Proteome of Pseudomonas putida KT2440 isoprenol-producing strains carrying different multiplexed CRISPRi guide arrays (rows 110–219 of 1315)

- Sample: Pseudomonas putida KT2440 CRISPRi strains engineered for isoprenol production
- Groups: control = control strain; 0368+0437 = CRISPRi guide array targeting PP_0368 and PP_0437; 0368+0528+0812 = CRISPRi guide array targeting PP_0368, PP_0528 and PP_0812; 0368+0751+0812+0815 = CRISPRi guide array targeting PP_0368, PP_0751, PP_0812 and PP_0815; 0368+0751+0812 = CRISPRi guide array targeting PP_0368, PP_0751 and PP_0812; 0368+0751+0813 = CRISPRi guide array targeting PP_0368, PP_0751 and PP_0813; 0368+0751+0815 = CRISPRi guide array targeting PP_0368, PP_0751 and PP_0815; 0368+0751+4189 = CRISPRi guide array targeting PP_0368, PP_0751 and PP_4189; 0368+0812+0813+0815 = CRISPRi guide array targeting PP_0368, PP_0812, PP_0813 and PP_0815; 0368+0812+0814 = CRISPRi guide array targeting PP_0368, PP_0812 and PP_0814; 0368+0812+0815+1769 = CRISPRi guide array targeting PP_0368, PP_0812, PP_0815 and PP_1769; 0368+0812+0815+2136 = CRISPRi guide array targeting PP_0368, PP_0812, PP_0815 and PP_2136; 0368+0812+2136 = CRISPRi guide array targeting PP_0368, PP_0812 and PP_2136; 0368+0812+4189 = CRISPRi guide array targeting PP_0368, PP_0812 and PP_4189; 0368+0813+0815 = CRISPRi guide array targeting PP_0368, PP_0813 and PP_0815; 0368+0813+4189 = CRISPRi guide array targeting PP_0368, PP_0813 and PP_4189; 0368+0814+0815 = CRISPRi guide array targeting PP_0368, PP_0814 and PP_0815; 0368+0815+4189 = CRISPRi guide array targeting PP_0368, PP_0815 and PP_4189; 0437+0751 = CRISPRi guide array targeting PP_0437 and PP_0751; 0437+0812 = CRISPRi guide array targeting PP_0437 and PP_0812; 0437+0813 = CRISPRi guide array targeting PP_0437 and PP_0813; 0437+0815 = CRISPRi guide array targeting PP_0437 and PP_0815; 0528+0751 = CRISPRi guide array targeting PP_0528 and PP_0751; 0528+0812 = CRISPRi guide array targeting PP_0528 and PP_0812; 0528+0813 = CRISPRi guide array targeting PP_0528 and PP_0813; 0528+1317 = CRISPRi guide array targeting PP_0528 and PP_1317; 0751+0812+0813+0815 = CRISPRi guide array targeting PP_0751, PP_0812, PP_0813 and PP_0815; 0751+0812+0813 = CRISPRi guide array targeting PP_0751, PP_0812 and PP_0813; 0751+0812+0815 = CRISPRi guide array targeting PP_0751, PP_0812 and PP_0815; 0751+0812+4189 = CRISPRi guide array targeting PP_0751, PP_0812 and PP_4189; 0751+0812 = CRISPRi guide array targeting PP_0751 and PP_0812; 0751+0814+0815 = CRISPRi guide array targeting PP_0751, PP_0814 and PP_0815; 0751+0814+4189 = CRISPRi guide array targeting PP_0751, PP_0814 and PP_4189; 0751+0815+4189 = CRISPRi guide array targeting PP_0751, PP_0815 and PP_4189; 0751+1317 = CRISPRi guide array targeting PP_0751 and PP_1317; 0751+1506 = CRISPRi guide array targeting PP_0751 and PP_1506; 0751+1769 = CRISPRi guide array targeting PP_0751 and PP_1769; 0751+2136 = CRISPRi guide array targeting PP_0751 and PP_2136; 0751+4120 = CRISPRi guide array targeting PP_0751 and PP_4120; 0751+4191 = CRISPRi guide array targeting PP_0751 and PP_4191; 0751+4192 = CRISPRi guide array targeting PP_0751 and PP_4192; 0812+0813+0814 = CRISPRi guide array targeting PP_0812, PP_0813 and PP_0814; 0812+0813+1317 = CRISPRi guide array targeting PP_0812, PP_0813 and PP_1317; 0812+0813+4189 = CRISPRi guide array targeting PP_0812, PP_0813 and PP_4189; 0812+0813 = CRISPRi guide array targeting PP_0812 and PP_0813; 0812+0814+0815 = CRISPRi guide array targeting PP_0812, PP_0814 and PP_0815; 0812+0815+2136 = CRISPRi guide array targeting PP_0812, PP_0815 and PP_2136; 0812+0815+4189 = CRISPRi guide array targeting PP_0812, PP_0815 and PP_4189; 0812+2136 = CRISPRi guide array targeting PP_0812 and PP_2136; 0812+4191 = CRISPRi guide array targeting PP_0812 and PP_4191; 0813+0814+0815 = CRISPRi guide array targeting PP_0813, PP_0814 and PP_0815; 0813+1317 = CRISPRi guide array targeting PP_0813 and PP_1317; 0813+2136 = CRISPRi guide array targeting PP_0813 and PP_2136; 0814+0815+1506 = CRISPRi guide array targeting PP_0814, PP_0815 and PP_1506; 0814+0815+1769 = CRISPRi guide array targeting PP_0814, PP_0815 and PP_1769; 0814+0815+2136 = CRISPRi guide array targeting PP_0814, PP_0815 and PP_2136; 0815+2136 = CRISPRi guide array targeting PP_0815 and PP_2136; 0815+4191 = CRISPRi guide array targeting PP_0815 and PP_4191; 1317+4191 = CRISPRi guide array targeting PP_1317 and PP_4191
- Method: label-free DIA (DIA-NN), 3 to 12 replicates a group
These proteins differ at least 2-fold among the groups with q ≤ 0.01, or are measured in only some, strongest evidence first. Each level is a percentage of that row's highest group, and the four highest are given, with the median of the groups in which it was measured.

gene,description,levels
hisF,Imidazole glycerol phosphate synthase subunit HisF,"0812+0813+4189 (100), 0368+0812+0814 (87), 0368+0751+0812 (84), 0368+0751+0813 (84), median of 59 (50)"
PP_4817,MaoC domain protein,"0814+0815+2136 (100), 0815+2136 (97), 0368+0751+0815 (92), 0368+0814+0815 (92), median of 59 (42)"
PP_0168,Surface adhesion protein,"0751+4192 (100), 0437+0751 (81), 1317+4191 (64), 0751+4191 (53), median of 59 (25)"
PP_1832,Oxidase,"0368+0751+0813 (100), 0751+1506 (98), 0368+0751+0812 (92), 0368+0812+0815+1769 (82), median of 59 (35)"
sucC,Succinate--CoA ligase [ADP-forming] subunit beta,"0437+0751 (100), 0751+2136 (90), 0751+1769 (84), 0751+1317 (81), median of 59 (35)"
PP_2793,Acyl-CoA dehydrogenase family protein,"0368+0751+0815 (100), 0813+0814+0815 (94), 0814+0815+1506 (93), 0815+2136 (87), median of 58 (46)"
cioA,"Ubiquinol oxidase subunit I, cyanide insensitive","0528+0813 (100), 0812+0814+0815 (98), 0813+0814+0815 (96), 0751+0812+0815 (92), median of 55 (52)"
PP_4959,Diguanylate cyclase,"0528+1317 (100), 0813+0814+0815 (96), 0528+0812 (95), 0814+0815+2136 (75), median of 58 (28)"
acsA1,Acetyl-coenzyme A synthetase 1,"0528+1317 (100), 0751+1506 (76), 0528+0813 (75), 0528+0751 (69), median of 59 (40)"
PP_0203,Dipeptidase,"0368+0812+0815+2136 (100), 0814+0815+2136 (94), 0368+0813+0815 (91), 0368+0812+0813+0815 (91), median of 59 (58)"
PP_5365,Fatty acid methyltransferase,"0437+0751 (100), 0751+1317 (75), 0368+0751+0813 (70), 0751+2136 (60), median of 59 (28)"
gtsA,"Mannose/glucose ABC transporter, glucose-binding periplasmic protein","0528+0813 (100), 0528+0751 (77), 0368+0528+0812 (75), 0528+1317 (74), median of 59 (33)"
PP_3761,histidine kinase,"0813+0814+0815 (100), 0815+2136 (93), 0814+0815+1506 (82), 0812+0814+0815 (80), median of 59 (52)"
PP_2292,Apea-like HEPN domain-containing protein,"0528+0813 (100), 0528+0812 (86), 0528+0751 (82), 0813+0814+0815 (76), median of 59 (47)"
kgtP,Alpha-ketoglutarate permease,"0751+4191 (100), 0368+0751+4189 (76), 1317+4191 (74), 0812+4191 (64), median of 59 (36)"
PP_3611,Uncharacterized protein,"0437+0813 (100), 0437+0815 (88), 0368+0813+0815 (87), 0813+0814+0815 (86), median of 59 (53)"
ccoO-I,"Cytochrome c oxidase subunit, cbb3-type","0812+0814+0815 (100), 0751+0812+0815 (84), 0812+0815+4189 (79), 0368+0812+0814 (77), median of 59 (32)"
oprH,Outer membrane protein H1,"1317+4191 (100), 0368+0751+4189 (91), 0751+4192 (89), 0751+4191 (84), median of 59 (41)"
PP_0913,Imelysin-like domain-containing protein,"0437+0813 (100), 0368+0813+0815 (92), 0528+0751 (91), 0368+0812+4189 (90), median of 59 (62)"
betA,Oxygen-dependent choline dehydrogenase,"0751+0812+0813 (100), 0751+4120 (79), 0751+1506 (66), 0751+0812+0815 (66), median of 59 (29)"
ppc,Phosphoenolpyruvate carboxylase,"0751+0812+0815 (100), 0751+0812+0813 (58), 0437+0813 (51), 0437+0812 (47), median of 59 (27)"
sucA,oxoglutarate dehydrogenase (succinyl-transferring),"0437+0751 (100), 0751+1506 (99), 0751+1317 (93), 0368+0437 (92), median of 59 (53)"
puuD,Uricase/urate oxidase,"0368+0751+4189 (100), 0368+0751+0815 (81), 0368+0751+0812 (79), 0368+0813+0815 (72), median of 59 (49)"
PP_2308,Acyl-CoA thioesterase II,"0813+2136 (100), 0814+0815+2136 (94), 0812+2136 (87), 0812+0815+2136 (80), median of 59 (28)"
ptxS,HTH-type transcriptional regulator PtxS,"0751+2136 (100), 0751+1317 (95), 0751+1769 (85), control (82), median of 59 (44)"
PP_2053,DUF3144 domain-containing protein,"0437+0815 (100), 0368+0813+0815 (96), 0368+0814+0815 (92), 0368+0812+0815+2136 (89), median of 58 (53)"
PP_1659,Cytochrome C,"0368+0751+0815 (100), 0368+0813+0815 (95), 0814+0815+2136 (93), 0368+0814+0815 (92), median of 36 (29)"
PP_5392,Beta-propeller fold lactonase family protein,"0751+0812+0815 (100), 0812+0814+0815 (71), 0751+0812+0813 (58), 0368+0751+0815 (56), median of 59 (31)"
phoQ,histidine kinase,"0368+0751+4189 (100), 1317+4191 (96), 0751+4192 (94), 0751+4191 (93), median of 59 (60)"
PP_2666,Rhodanese domain-containing protein,"0528+1317 (100), 0528+0813 (87), 0528+0751 (68), 0528+0812 (40), median of 28 (17)"
PP_0375,Prolyl oligopeptidase family protein,"0528+1317 (100), control (64), 0751+1506 (57), 0528+0813 (57), median of 56 (14)"
PP_3126,Polysaccharide exported protein,"0812+0815+4189 (100), 0528+1317 (99), 0368+0813+0815 (98), 0813+0814+0815 (90), median of 53 (27)"
PP_2907,DNA-binding response regulator,"0437+0751 (100), 0368+0751+4189 (98), 1317+4191 (82), 0751+0814+4189 (78), median of 59 (59)"
betB,Betaine aldehyde dehydrogenase,"0751+0812+0813 (100), 0751+0812+0815 (94), 0368+0437 (86), 0751+4120 (85), median of 59 (41)"
lpdG,Dihydrolipoyl dehydrogenase,"0437+0751 (100), 0751+1317 (93), 0368+0437 (87), 0814+0815+1769 (87), median of 59 (59)"
PP_3106,Gp5/Type VI secretion system Vgr protein OB-fold domain-containing protein,"0368+0813+0815 (100), 0813+0814+0815 (87), 0814+0815+1506 (87), 0368+0812+0813+0815 (82), median of 57 (28)"
PP_3091,ImcF-like family protein,"0751+4192 (100), 0368+0813+0815 (95), 0368+0751+0812+0815 (90), 0814+0815+1506 (82), median of 59 (42)"
PP_2662,Porin domain-containing protein,"0813+1317 (100), 0528+1317 (93), 0528+0813 (74), 0751+1506 (64), median of 14 (20)"
clpA,ATP-dependent serine protease,"0751+1317 (100), 0368+0751+4189 (78), 0751+2136 (74), 0437+0751 (68), median of 59 (49)"
algC,Phosphomannomutase/phosphoglucomutase,"0368+0751+4189 (100), 0751+4192 (86), control (72), 0437+0815 (68), median of 59 (45)"
phoP,Two component system DNA-binding transcriptional dual regulator,"0368+0751+4189 (100), 1317+4191 (92), 0751+4192 (88), 0751+4191 (76), median of 59 (49)"
cobW,Protein CobW,"0814+0815+1506 (100), 0812+4191 (82), 0815+4191 (75), 0751+1506 (73), median of 59 (33)"
glpK,Glycerol kinase,"0751+2136 (100), 0368+0812+0815+1769 (86), 0814+0815+2136 (84), 0751+1769 (84), median of 59 (53)"
fadE,Acyl-coenzyme A dehydrogenase,"0814+0815+1506 (100), 0812+0814+0815 (96), 0813+0814+0815 (86), 0815+4191 (83), median of 59 (37)"
adk,Adenylate kinase,"0528+0813 (100), 0368+0528+0812 (94), 0812+0813 (83), 0813+2136 (80), median of 59 (55)"
PP_3316,Chaperone-associated ATPase,"0751+0812+0813 (100), 0437+0815 (88), 0813+1317 (83), 0528+1317 (78), median of 59 (41)"
PP_2215,Acetyl-CoA acetyltransferase,"0751+0812+0813 (100), 0528+0813 (71), 0528+1317 (70), 0813+1317 (66), median of 58 (49)"
recA,Protein RecA,"0528+0751 (100), 0528+1317 (77), 0751+0812 (76), 0368+0813+4189 (76), median of 59 (60)"
PP_4521,Aerotaxis receptor,"0751+4120 (100), 0812+0814+0815 (96), 0437+0813 (91), 0813+0814+0815 (90), median of 59 (52)"
arcA,Arginine deiminase,"0812+0814+0815 (100), 0368+0751+0815 (97), 0813+0814+0815 (92), 0368+0813+0815 (87), median of 59 (53)"
gtsD,Mannose/glucose ABC transporter-ATP binding subunit,"0528+0813 (100), 0528+0812 (96), 0368+0528+0812 (84), 0528+1317 (80), median of 59 (49)"
PP_3629,PhnB-like domain-containing protein,"0813+0814+0815 (100), 0815+2136 (90), 0814+0815+1506 (88), 0812+0814+0815 (85), median of 47 (32)"
PP_4488,DUF2790 domain-containing protein,"0751+4120 (100), 0437+0813 (87), 0437+0751 (82), 0751+0812 (79), median of 59 (38)"
PP_2422,Carboxymuconolactone decarboxylase-like domain-containing protein,"0528+1317 (100), 0751+0812+0815 (53), 0437+0813 (52), 0751+0812+0813 (52), median of 48 (13)"
PP_2187,Universal stress protein family,"0437+0815 (100), 0751+0812+0813 (89), 0368+0813+0815 (85), 0368+0751+0815 (80), median of 59 (54)"
PP_3547,NAD(P)-binding oxidoreductase with NAD(P)-binding Rossmann-fold domain,"0814+0815+1506 (100), 0815+4191 (42), 0815+2136 (39), 0368+0528+0812 (39), median of 59 (19)"
PP_5458,Secreted protein,"0751+1317 (100), 0437+0751 (82), 0751+0812 (76), 0751+4120 (58), median of 52 (17)"
sucB,Dihydrolipoyllysine-residue succinyltransferase component of 2-oxoglutarate dehydrogenase complex,"0751+1506 (100), 0751+4120 (97), 0751+1769 (97), 0751+1317 (96), median of 59 (60)"
PP_4944,Carbamoyltransferase,"0368+0812+2136 (100), 0368+0813+4189 (95), 0368+0751+4189 (86), 0812+0813+0814 (86), median of 58 (65)"
puuE,Allantoinase,"0368+0751+0815 (100), 0368+0812+0815+1769 (100), 0368+0812+0813+0815 (99), 0812+0815+4189 (99), median of 59 (71)"
sdhD,Succinate dehydrogenase hydrophobic membrane anchor subunit,"0368+0751+4189 (100), 0751+1769 (99), 0751+1506 (94), 0751+2136 (86), median of 59 (65)"
pycA,Pyruvate carboxylase subunit A,"0751+0812 (100), 0751+1317 (99), 0751+0812+4189 (93), 0437+0751 (89), median of 59 (40)"
PP_2189,DUF883 domain-containing protein,"0815+2136 (100), 0751+4191 (99), 0812+0814+0815 (99), 0812+0813 (98), median of 59 (70)"
PP_2007,p-47-related protein,"0368+0751+0815 (100), 0368+0813+0815 (91), 0437+0815 (63), 0368+0812+0813+0815 (61), median of 28 (23)"
gntT,D-gluconate transporter,"0751+0814+4189 (100), 0368+0813+4189 (92), 0815+4191 (85), 0368+0751+0813 (84), median of 59 (45)"
PP_4259,Iron-sulfur cluster-binding protein,"0812+0814+0815 (100), 0751+0812+0815 (85), 0812+0813 (83), 0368+0751+0815 (81), median of 59 (32)"
sad-II,NAD+-dependent succinate semialdehyde dehydrogenase,"0751+4191 (100), 0368+0751+4189 (92), 0751+4192 (76), 1317+4191 (71), median of 56 (19)"
PP_1791,Homocitrate synthase,"0368+0813+4189 (100), 0368+0812+2136 (96), 0368+0528+0812 (94), 0368+0812+0815+2136 (91), median of 59 (71)"
rpmA,Large ribosomal subunit protein bL27,"0368+0812+2136 (100), 0751+1317 (90), 0368+0812+4189 (87), 0751+2136 (76), median of 59 (44)"
pycB,Pyruvate carboxylase subunit B,"0437+0751 (100), 0751+0812 (98), 0751+0814+4189 (94), 0751+1317 (94), median of 59 (40)"
PP_0766,DUF1329 domain-containing protein,"0813+0814+0815 (100), 0812+0814+0815 (99), 0814+0815+1506 (96), 0528+0813 (90), median of 59 (55)"
PP_4870,Azurin,"0528+0751 (100), 0528+1317 (95), 0813+1317 (88), 0528+0813 (85), median of 59 (49)"
pcaD,3-oxoadipate enol-lactonase 2,"0751+0812+0815 (100), 0751+0812 (93), 0751+4120 (91), 0437+0813 (79), median of 59 (37)"
aldB-I,Aldehyde dehydrogenase,"0528+0813 (100), 0528+0751 (79), 0528+1317 (72), 0813+1317 (70), median of 59 (40)"
ilvE,Branched-chain-amino-acid aminotransferase,"0814+0815+1506 (100), 0368+0528+0812 (64), 0815+4191 (61), 0812+4191 (48), median of 59 (35)"
PP_3382,Gluconate 2-dehydrogenase cytochrome c subunit,"0814+0815+1506 (100), 0368+0814+0815 (60), 0368+0812+0813+0815 (59), 0812+4191 (54), median of 59 (35)"
PP_2016,DUF2797 domain-containing protein,"0368+0813+4189 (100), 0812+0815+2136 (99), 0368+0751+0812+0815 (92), 0368+0751+4189 (89), median of 56 (65)"
PP_4707,OsmY-related protein,"0751+4191 (100), 0751+4192 (84), 1317+4191 (82), 0437+0751 (76), median of 59 (22)"
livF-II,High-affinity branched-chain amino acid transport ATP-binding protein,"0814+0815+2136 (100), 0812+0815+2136 (82), 0813+2136 (78), 0812+2136 (75), median of 58 (41)"
hpf,Ribosome hibernation promoting factor,"0528+0751 (100), 0437+0751 (90), 0528+1317 (88), 0751+4120 (86), median of 59 (61)"
clpX,ATP-dependent Clp protease ATP-binding subunit ClpX,"0528+0813 (100), 0751+1769 (91), 0528+0751 (90), 1317+4191 (89), median of 59 (77)"
mqo3,Probable malate:quinone oxidoreductase 3,"0813+0814+0815 (100), 0812+0814+0815 (96), 0437+0815 (89), 0368+0751+0815 (87), median of 58 (47)"
prpC,Citrate synthase,"0812+0813+0814 (100), 0368+0812+0814 (83), 0751+0812+0813 (83), 0368+0751+0813 (80), median of 59 (48)"
mqo2,Probable malate:quinone oxidoreductase 2,"0437+0815 (100), 0437+0813 (96), 0437+0812 (91), 0815+2136 (86), median of 59 (46)"
PP_3019,Carbon-nitrogen hydrolase family protein,"0528+0751 (100), 0368+0751+4189 (95), 0812+0813+0814 (81), 0528+1317 (77), median of 58 (53)"
patD,Medium chain aldehyde dehydrogenase,"0368+0813+0815 (100), 0368+0751+0815 (95), 0437+0815 (87), 0368+0814+0815 (77), median of 59 (48)"
yfcH,Conserved protein with NAD(P)-binding Rossmann-fold domain,"0528+0813 (100), 0812+0814+0815 (92), 0368+0751+0815 (81), 0368+0812+0813+0815 (80), median of 51 (48)"
PP_1184,Dienelactone hydrolase family protein,"0528+1317 (100), 0528+0812 (95), 0812+0813+0814 (71), 0813+1317 (66), median of 59 (38)"
PP_5126,HDOD domain-containing protein,"0368+0814+0815 (100), 0368+0812+2136 (86), 0368+0751+0815 (86), 0368+0751+4189 (85), median of 58 (57)"
arcC,Carbamate kinase,"0812+0814+0815 (100), 0813+0814+0815 (99), 0368+0751+0815 (94), 0814+0815+1506 (91), median of 59 (60)"
mmsA-I,methylmalonate-semialdehyde dehydrogenase (CoA acylating),"0751+1506 (100), 0815+4191 (97), 0751+1317 (94), 0368+0812+0815+1769 (78), median of 59 (40)"
phoU,Phosphate-specific transport system accessory protein PhoU,"0751+0812+0813 (100), 0813+0814+0815 (95), 0812+0815+2136 (85), 0751+0814+0815 (79), median of 57 (57)"
PP_3557,Methyl-accepting chemotaxis transducer,"0815+4191 (100), 0812+4191 (100), 0814+0815+1506 (95), 0368+0528+0812 (93), median of 59 (32)"
PP_3089,"Type VI secretion system effector, Hcp1 family","0528+0813 (100), 0368+0813+0815 (97), 0528+0751 (95), 0368+0751+0815 (93), median of 59 (69)"
PP_1695,histidine kinase,"0815+4191 (100), 0751+0812+0815 (81), 0751+1506 (74), 0751+0812+0813 (61), median of 58 (26)"
PP_2942,Response regulator,"0528+1317 (100), 0528+0813 (83), 0528+0812 (80), 0813+0814+0815 (79), median of 55 (44)"
ypfJ,Zinc metalloprotease,"0813+0814+0815 (100), 0812+0814+0815 (86), 0368+0751+0815 (85), 0368+0812+0813+0815 (76), median of 59 (48)"
syrB,Syringomycin biosynthesis enzyme 2,"0368+0815+4189 (100), 0814+0815+1506 (91), 0368+0751+4189 (72), 0814+0815+2136 (53), median of 20 (25)"
PP_5661,Lipoprotein,"0751+4191 (100), 0751+1769 (89), 0751+4120 (88), 0437+0813 (88), median of 59 (48)"
PP_1721,Phosphoserine phosphatase,"0812+0814+0815 (100), 0812+0815+4189 (98), 0368+0437 (97), 0368+0812+0813+0815 (84), median of 59 (56)"
urtA,"Urea ABC transporter, periplasmic protein","0368+0528+0812 (100), 0528+0813 (97), 0814+0815+1506 (81), 0813+2136 (80), median of 59 (66)"
leuD,3-isopropylmalate dehydratase small subunit,"0751+1317 (100), 0751+2136 (95), 0528+0812 (92), 0814+0815+2136 (92), median of 59 (74)"
ybiT,ATP-binding component of a transport system,"0751+1506 (100), control (99), 0368+0812+2136 (98), 0812+2136 (96), median of 59 (62)"
fliC,Flagellin,"0751+0812+0813+0815 (100), 0812+0814+0815 (97), 0437+0751 (96), 0751+0812+0813 (92), median of 59 (59)"
PP_5391,Uncharacterized protein,"0751+0812+0815 (100), 0812+0815+4189 (61), 0812+0814+0815 (60), 0813+0814+0815 (58), median of 57 (22)"
rplX,Large ribosomal subunit protein uL24,"0751+1317 (100), 0751+2136 (93), 0437+0751 (88), 0368+0812+2136 (87), median of 59 (57)"
PP_3067,PIN like domain-containing protein,"0368+0813+4189 (100), 0368+0812+0815+2136 (97), 0368+0437 (96), 0368+0814+0815 (93), median of 54 (56)"
gapA,Glyceraldehyde-3-phosphate dehydrogenase,"0813+2136 (100), 0368+0528+0812 (100), 0528+0813 (98), 0528+0751 (93), median of 59 (67)"
pvdY,Hydroxyproline acetylase,"0368+0812+4189 (100), 0368+0815+4189 (80), 0751+0812+4189 (58), 0812+2136 (51), median of 38 (16)"
PP_4906,HDOD domain-containing protein,"0368+0812+0815+2136 (100), 0368+0751+0812+0815 (99), 0814+0815+1506 (96), 0368+0815+4189 (95), median of 55 (42)"